**Proteome of human T cells before and 12 h and 9 days after electroporation, Cas9 RNP and AAV6 donor delivery (1 to 134 of 807)**

T cells from healthy donors were cultured ex vivo and put through the steps used for gene editing: electroporation of a Cas9 ribonucleoprotein (RNP) alone, RNP electroporation plus transduction with an AAV6 vector carrying a donor template for homology-directed repair, or AAV6 transduction alone. Untreated and mock-electroporated cells served as controls. Cells were sampled before treatment and at 12 hours and 9 days afterwards, so the profile separates the cost of electroporation and of the DNA template from the changes that come with time in culture.

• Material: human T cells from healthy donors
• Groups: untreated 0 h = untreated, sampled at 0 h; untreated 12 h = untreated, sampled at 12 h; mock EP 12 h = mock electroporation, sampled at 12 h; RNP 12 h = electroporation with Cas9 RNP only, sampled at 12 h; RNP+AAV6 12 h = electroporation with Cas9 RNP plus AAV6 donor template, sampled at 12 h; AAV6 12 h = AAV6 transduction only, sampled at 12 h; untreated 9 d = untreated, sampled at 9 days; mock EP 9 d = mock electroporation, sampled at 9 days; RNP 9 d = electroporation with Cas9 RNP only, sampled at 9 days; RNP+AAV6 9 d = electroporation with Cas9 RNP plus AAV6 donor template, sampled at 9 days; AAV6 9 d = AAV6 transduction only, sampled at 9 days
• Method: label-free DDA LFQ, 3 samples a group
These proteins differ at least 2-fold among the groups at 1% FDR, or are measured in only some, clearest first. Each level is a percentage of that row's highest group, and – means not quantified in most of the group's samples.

| Gene | untreated 0 h | untreated 12 h | mock EP 12 h | RNP 12 h | RNP+AAV6 12 h | AAV6 12 h | untreated 9 d | mock EP 9 d | RNP 9 d | RNP+AAV6 9 d | AAV6 9 d |
| --- | --- | --- | --- | --- | --- | --- | --- | --- | --- | --- | --- |
| LGALS3BP | 2 | 2 | 2 | 1 | 6 | 4 | 100 | 60 | 34 | 42 | 75 |
| CD40LG | 67 | 100 | 89 | 87 | 81 | 99 | 5 | 3 | 1 | 3 | 3 |
| CTLA4 | 7 | 83 | 96 | 77 | 71 | 100 | 2 | – | 2 | 3 | 1 |
| FOSL2 | 100 | 85 | 63 | 58 | 63 | 77 | 4 | 5 | 4 | 4 | 3 |
| LIMD2 | 13 | 20 | 9 | 10 | 4 | 21 | 99 | 100 | 84 | 72 | 100 |
| APOBR | 4 | 4 | 2 | 1 | 2 | 7 | 100 | 68 | 100 | 84 | 83 |
| TXNIP | 5 | 11 | 15 | 20 | 19 | 13 | 100 | 78 | 66 | 89 | 100 |
| MYO1F | 7 | 2 | 5 | 7 | 10 | 7 | 85 | 74 | 76 | 98 | 100 |
| SIRPG | 5 | 4 | 6 | 4 | 4 | 4 | 100 | 59 | 58 | 67 | 70 |
| MECP2 | 100 | 73 | 90 | 90 | 95 | 63 | 22 | 17 | 7 | 19 | 17 |
| ERAP2 | 15 | 12 | 16 | 17 | 21 | 11 | 85 | 74 | 80 | 81 | 100 |
| PYCR1 | 31 | 56 | 67 | 94 | 100 | 50 | 9 | 9 | 7 | 7 | 5 |
| GGH | 11 | 18 | 8 | 9 | 8 | 11 | 91 | 100 | 86 | 89 | 83 |
| JUNB | 52 | 100 | 96 | 96 | 85 | 84 | 9 | 3 | 8 | 4 | 2 |
| ECE1 | 34 | 67 | 100 | 75 | 82 | 57 | 7 | 3 | 10 | 6 | 5 |
| THEMIS | 7 | 9 | 9 | 13 | 12 | 11 | 100 | 89 | 99 | 85 | 87 |
| TRAT1 | 18 | 15 | 21 | 20 | 19 | 11 | 100 | 69 | 76 | 68 | 91 |
| NAMPT | 100 | 78 | 83 | 79 | 70 | 77 | 10 | 14 | 14 | 13 | 12 |
| ITGB7 | 8 | 33 | 17 | 19 | 15 | 36 | 100 | 89 | 67 | 88 | 91 |
| GZMB | 86 | 84 | 96 | 90 | 100 | 82 | 12 | 13 | 17 | 24 | 13 |
| NDUFA4 | 14 | 32 | 30 | 31 | 32 | 37 | 99 | 80 | 84 | 100 | 99 |
| ESF1 | 53 | 92 | 100 | 65 | 64 | 60 | 17 | 24 | 15 | 22 | 6 |
| SLC3A2 | 75 | 70 | 91 | 100 | 87 | 68 | 18 | 19 | 20 | 21 | 22 |
| CTSC | 8 | 10 | 9 | 8 | 8 | 12 | 100 | 94 | 95 | 83 | 79 |
| PYCARD | 13 | 14 | 10 | 11 | 10 | 15 | 67 | 76 | 91 | 78 | 100 |
| TNFRSF4 | 100 | 74 | 47 | 39 | 36 | 48 | 8 | 5 | 6 | 6 | 5 |
| FADS2 | 8 | 8 | 8 | 7 | 7 | 9 | 31 | 86 | 100 | 37 | 88 |
| SPN | 25 | 20 | 18 | 15 | 19 | 22 | 100 | 98 | 84 | 100 | 87 |
| OAS3 | 5 | 5 | 4 | 4 | 5 | 4 | 100 | 30 | 32 | 19 | 69 |
| ITGAL | 22 | 19 | 24 | 26 | 27 | 21 | 87 | 93 | 78 | 94 | 100 |
| LGALS1 | 15 | 32 | 32 | 27 | 25 | 33 | 98 | 100 | 97 | 89 | 93 |
| CLUH | 58 | 72 | 43 | 47 | 55 | 100 | 10 | 13 | 18 | 17 | 6 |
| SLC7A5 | 100 | 75 | 73 | 67 | 73 | 75 | 16 | 17 | 15 | 17 | 15 |
| ICAM1 | 75 | 84 | 96 | 91 | 100 | 70 | 16 | 10 | 24 | 21 | 22 |
| MAP4K1 | 36 | 17 | 13 | 16 | 16 | 23 | 100 | 93 | 76 | 77 | 59 |
| DPYSL2 | 22 | 19 | 19 | 18 | 19 | 20 | 81 | 95 | 100 | 89 | 82 |
| ITGB2 | 32 | 27 | 26 | 27 | 28 | 25 | 100 | 85 | 73 | 95 | 94 |
| FAR1 | 10 | 27 | 45 | 42 | 23 | 25 | 79 | 64 | 72 | 90 | 100 |
| FOSB | – | 5 | 100 | 99 | 98 | 6 | – | – | – | – | – |
| SYNE2 | 6 | 5 | 4 | 16 | 17 | 7 | 73 | 64 | 50 | 70 | 100 |
| ICOS | 75 | 94 | 77 | 64 | 82 | 100 | 16 | 14 | 10 | 14 | 16 |
| MTHFD2 | 62 | 87 | 87 | 99 | 100 | 81 | 24 | 27 | 29 | 28 | 26 |
| STAT1 | 23 | 27 | 21 | 21 | 20 | 26 | 81 | 100 | 99 | 84 | 99 |
| ITGA4 | 5 | 8 | 12 | 14 | 12 | 9 | 100 | 86 | 77 | 82 | 95 |
| YRDC | 86 | 100 | 70 | 57 | 84 | 69 | 17 | 23 | 16 | 23 | 13 |
| ADD3 | 17 | 7 | 7 | 10 | 4 | 13 | 100 | 84 | 72 | 73 | 77 |
| IFITM1 | 16 | 21 | 17 | 13 | 13 | 16 | 100 | 96 | 63 | 65 | 79 |
| HEXA | 16 | 17 | 21 | 22 | 24 | 21 | 87 | 61 | 100 | 98 | 91 |
| SLC1A5 | 88 | 100 | 90 | 76 | 82 | 85 | 17 | 21 | 25 | 19 | 21 |
| NOP53 | 17 | 92 | 64 | 72 | 78 | 100 | 24 | 22 | 15 | 19 | 23 |
| CD38 | 5 | 7 | 11 | 16 | 13 | 21 | 87 | 64 | 72 | 96 | 100 |
| COX7A2 | 28 | 23 | 34 | 33 | 37 | 23 | 100 | 78 | 79 | 91 | 100 |
| CTNNA1 | 30 | 100 | 26 | 28 | 18 | 83 | – | – | 7 | 7 | – |
| SPOCK2 | 21 | 18 | 14 | 15 | 17 | 18 | 100 | 83 | 64 | 86 | 95 |
| CAPG | 17 | 25 | 14 | 13 | 13 | 24 | 80 | 100 | 78 | 87 | 76 |
| UBE2S | 20 | 100 | 62 | 46 | 44 | 68 | 15 | 16 | 13 | 11 | 12 |
| PDCD4 | 86 | 17 | 37 | 44 | 44 | 23 | 100 | 78 | 79 | 89 | 94 |
| H2AC6/H2AC25/H2AC4 | 49 | 50 | 62 | 71 | 79 | 3 | 70 | 92 | 70 | 100 | 90 |
| PARP9 | 19 | 19 | 15 | 19 | 13 | 19 | 100 | 40 | 67 | 54 | 79 |
| EBP | 12 | 17 | 25 | 28 | 25 | 22 | 87 | 73 | 88 | 74 | 100 |
| GIMAP7 | 21 | 19 | 17 | 14 | 15 | 18 | 91 | 99 | 76 | 81 | 100 |
| PLIN2 | 30 | 76 | 100 | 64 | 62 | 70 | 16 | 10 | – | 26 | 25 |
| H1-5 | 22 | 29 | 24 | 23 | 28 | 28 | 92 | 100 | 77 | 83 | 82 |
| LARP4 | 50 | 100 | 79 | 84 | 75 | 97 | 23 | 21 | 20 | 17 | 19 |
| TNFAIP3 | 70 | 59 | 73 | 100 | 95 | 71 | 11 | 12 | 18 | 17 | 8 |
| MAOA | 9 | 21 | 26 | 21 | 34 | 13 | 53 | 100 | 95 | 91 | 70 |
| RASA3 | 20 | 14 | 18 | 16 | 18 | 17 | 61 | 43 | 51 | 53 | 100 |
| PTPRCAP | 26 | 29 | 21 | 20 | 24 | 28 | 100 | 82 | 67 | 88 | 86 |
| LCK | 38 | 31 | 35 | 35 | 36 | 34 | 88 | 85 | 78 | 95 | 100 |
| DPP4 | 16 | 12 | 12 | 15 | 18 | 14 | 100 | 84 | 64 | 95 | 90 |
| LGALS9/LGALS9C/LGALS9B | 19 | 11 | 11 | 9 | 17 | 13 | 100 | 67 | 55 | 54 | 60 |
| NMI | 20 | 28 | 21 | 21 | 12 | 29 | 100 | 51 | 91 | 68 | 92 |
| LBR | 33 | 30 | 42 | 41 | 47 | 34 | 79 | 94 | 74 | 100 | 94 |
| NPM3 | 60 | 72 | 100 | 69 | 66 | 88 | – | 22 | 16 | 19 | 18 |
| ADA | 29 | 24 | 27 | 26 | 26 | 26 | 100 | 82 | 71 | 76 | 77 |
| CENPV | 58 | 79 | 97 | 98 | 100 | 62 | 29 | 23 | 22 | 28 | 14 |
| SLC38A2 | – | 22 | 74 | 100 | 69 | 27 | 10 | 11 | – | 15 | 12 |
| H1-1 | 10 | 20 | 22 | 17 | 25 | 16 | 90 | 78 | 100 | 75 | 77 |
| ARHGAP15 | 33 | 29 | 24 | 22 | 21 | 31 | 85 | 100 | 71 | 63 | 80 |
| ADD1 | 31 | 23 | 26 | 23 | 24 | 25 | 100 | 86 | 77 | 79 | 84 |
| SH2D2A | 100 | 99 | 90 | 80 | 91 | 99 | 24 | 21 | 26 | 27 | 28 |
| CTSD | 33 | 28 | 24 | 24 | 26 | 25 | 74 | 62 | 77 | 69 | 100 |
| SLFN5 | 36 | 20 | 27 | 31 | 40 | 27 | 100 | 93 | 64 | 83 | 89 |
| BIN2 | 29 | 27 | 19 | 14 | 11 | 22 | 100 | 69 | 77 | 81 | 77 |
| CPT1A | 21 | 25 | 26 | 26 | 27 | 31 | 100 | 99 | 90 | 98 | 93 |
| NOLC1 | 100 | 81 | 73 | 81 | 79 | 78 | 31 | 28 | 27 | 26 | 28 |
| SUN2 | 32 | 30 | 40 | 39 | 42 | 35 | 87 | 92 | 77 | 100 | 95 |
| UTP6 | 61 | 91 | 100 | 90 | 90 | 75 | 22 | 18 | 35 | 20 | 15 |
| PSMB5 | 75 | 100 | 79 | 75 | 63 | 82 | – | 13 | 14 | – | 10 |
| FYB1 | 37 | 36 | 25 | 30 | 29 | 28 | 100 | 79 | 77 | 74 | 91 |
| IL2RB | 37 | 86 | 97 | 69 | 100 | 81 | 15 | 17 | 19 | 14 | 16 |
| GRPEL1 | 76 | 87 | 97 | 99 | 100 | 87 | 41 | 41 | 36 | 42 | 31 |
| PINX1 | 83 | 100 | 90 | 86 | 68 | 67 | 31 | 37 | 25 | 24 | 27 |
| SELL | 15 | – | – | – | 13 | – | 79 | 82 | 79 | 96 | 100 |
| KPNA2 | 26 | 100 | 85 | 86 | 71 | 90 | 32 | 32 | 26 | 31 | 31 |
| TBC1D10C | 28 | 27 | 22 | 34 | 16 | 24 | 81 | 76 | 84 | 100 | 92 |
| DHCR24 | 12 | 16 | 16 | 14 | 11 | 18 | 55 | 35 | 100 | 74 | 74 |
| ATXN2L | 86 | 100 | 76 | 74 | 77 | 83 | 34 | 38 | 31 | 29 | 31 |
| JUND | 93 | 81 | 95 | 93 | 100 | 90 | 28 | 44 | 27 | 29 | 23 |
| WDR3 | 64 | 83 | 100 | 95 | 87 | 85 | 39 | 16 | 39 | 38 | 30 |
| IRF4 | 73 | 100 | 73 | 80 | 79 | 92 | 23 | 26 | 28 | 28 | 27 |
| VIM | 39 | 35 | 43 | 41 | 41 | 33 | 100 | 96 | 78 | 90 | 93 |
| CD83 | 11 | 13 | 17 | 83 | 100 | 15 | – | – | – | – | – |
| GLG1 | 44 | 28 | 40 | 31 | 41 | 25 | 100 | 98 | 86 | 85 | 90 |
| HLA-DPA1 | 29 | 22 | 22 | 25 | 19 | 22 | 87 | 79 | 87 | 100 | 72 |
| TPP1 | 28 | 23 | 24 | 31 | 31 | 24 | 99 | 88 | 83 | 84 | 100 |
| ESYT1 | 40 | 34 | 40 | 41 | 45 | 35 | 91 | 97 | 86 | 97 | 100 |
| GLS | 57 | 80 | 91 | 99 | 100 | 81 | 35 | 42 | 37 | 44 | 41 |
| RCSD1 | 31 | 44 | 22 | 20 | 20 | 37 | 95 | 88 | 100 | 84 | 99 |
| UBA7 | 26 | 25 | 22 | 22 | 23 | 29 | 80 | 53 | 94 | 76 | 100 |
| DCUN1D5 | 100 | 90 | 72 | 72 | 64 | 64 | 6 | 6 | – | 28 | 11 |
| UTP15 | 64 | 67 | 100 | 94 | 89 | 75 | 30 | 24 | 29 | 30 | 34 |
| SQSTM1 | 33 | 82 | 100 | 90 | 89 | 87 | 31 | 24 | 33 | 35 | 35 |
| CCL3/CCL3L1/CCL15/… | 13 | 77 | 81 | 70 | 87 | 100 | 4 | 10 | 7 | 4 | 6 |
| ZNRD2 | 44 | 91 | 54 | 83 | 79 | 100 | 24 | 22 | 17 | 25 | 12 |
| PCDH17 | – | 23 | 69 | – | 100 | 54 | 28 | 5 | – | – | 23 |
| SPTBN1 | 55 | 44 | 44 | 42 | 41 | 41 | 100 | 90 | 80 | 86 | 96 |
| ANXA1 | 70 | 67 | 89 | 100 | 94 | 71 | 27 | 36 | 35 | 28 | 26 |
| ABR | 24 | 23 | 19 | 19 | 19 | 24 | 74 | 69 | 100 | 39 | 39 |
| NDFIP1 | 32 | 90 | 91 | 98 | 100 | 27 | 19 | 12 | 12 | 21 | 22 |
| ANXA2/ANXA2P2 | 34 | 27 | 37 | 41 | 44 | 33 | 100 | 89 | 87 | 93 | 95 |
| INPP4A | 25 | 19 | 27 | 24 | 26 | 25 | 93 | 100 | 83 | 78 | 80 |
| HYPK | 92 | 100 | 58 | 54 | 46 | 74 | 27 | 18 | 28 | 17 | 13 |
| MT-CO2 | 32 | 27 | 36 | 41 | 50 | 29 | 88 | 83 | 82 | 82 | 100 |
| SPTAN1 | 58 | 44 | 42 | 42 | 42 | 41 | 100 | 94 | 77 | 85 | 94 |
| YBX3 | 73 | 100 | 81 | 76 | 74 | 83 | 31 | 39 | 28 | 29 | 29 |
| UTP4 | 53 | 63 | 75 | 84 | 100 | 71 | 26 | 18 | 25 | 26 | 34 |
| CD4 | 42 | 25 | 28 | 34 | 40 | 27 | 79 | 73 | 68 | 78 | 100 |
| ARHGAP30 | 41 | 31 | 28 | 21 | 18 | 33 | 100 | 93 | 81 | 74 | 67 |
| DDX10 | 79 | 85 | 100 | 81 | 93 | 80 | 23 | 30 | 42 | 31 | 43 |
| MYOF | 41 | 76 | 72 | 62 | 78 | 100 | 6 | – | 13 | 18 | 15 |
| SLAMF1 | 89 | 80 | 88 | 92 | 100 | 82 | 21 | 22 | 21 | 32 | 34 |
| DDX21 | 100 | 97 | 98 | 95 | 91 | 90 | 38 | 34 | 37 | 35 | 35 |
| NHERF1 | 65 | 58 | 43 | 41 | 38 | 55 | 94 | 100 | 96 | 94 | 95 |

The strongest split is by time, not treatment. CD40 ligand, OX40 (TNFRSF4), granzyme B, JunB, NAMPT and SLC3A2 are high at 0 and 12 h and fall by day 9; CTLA4 is low at 0 h, high at 12 h and falls by day 9. TXNIP, THEMIS, cathepsin C and integrin beta-7 rise by day 9, consistent with stimulated cells returning toward a resting state. Within the 12 h groups, PYCR1 is higher after RNP electroporation, with or without AAV6, than in untreated or AAV6-only cells, but differences between treatments are generally much smaller than those between time points.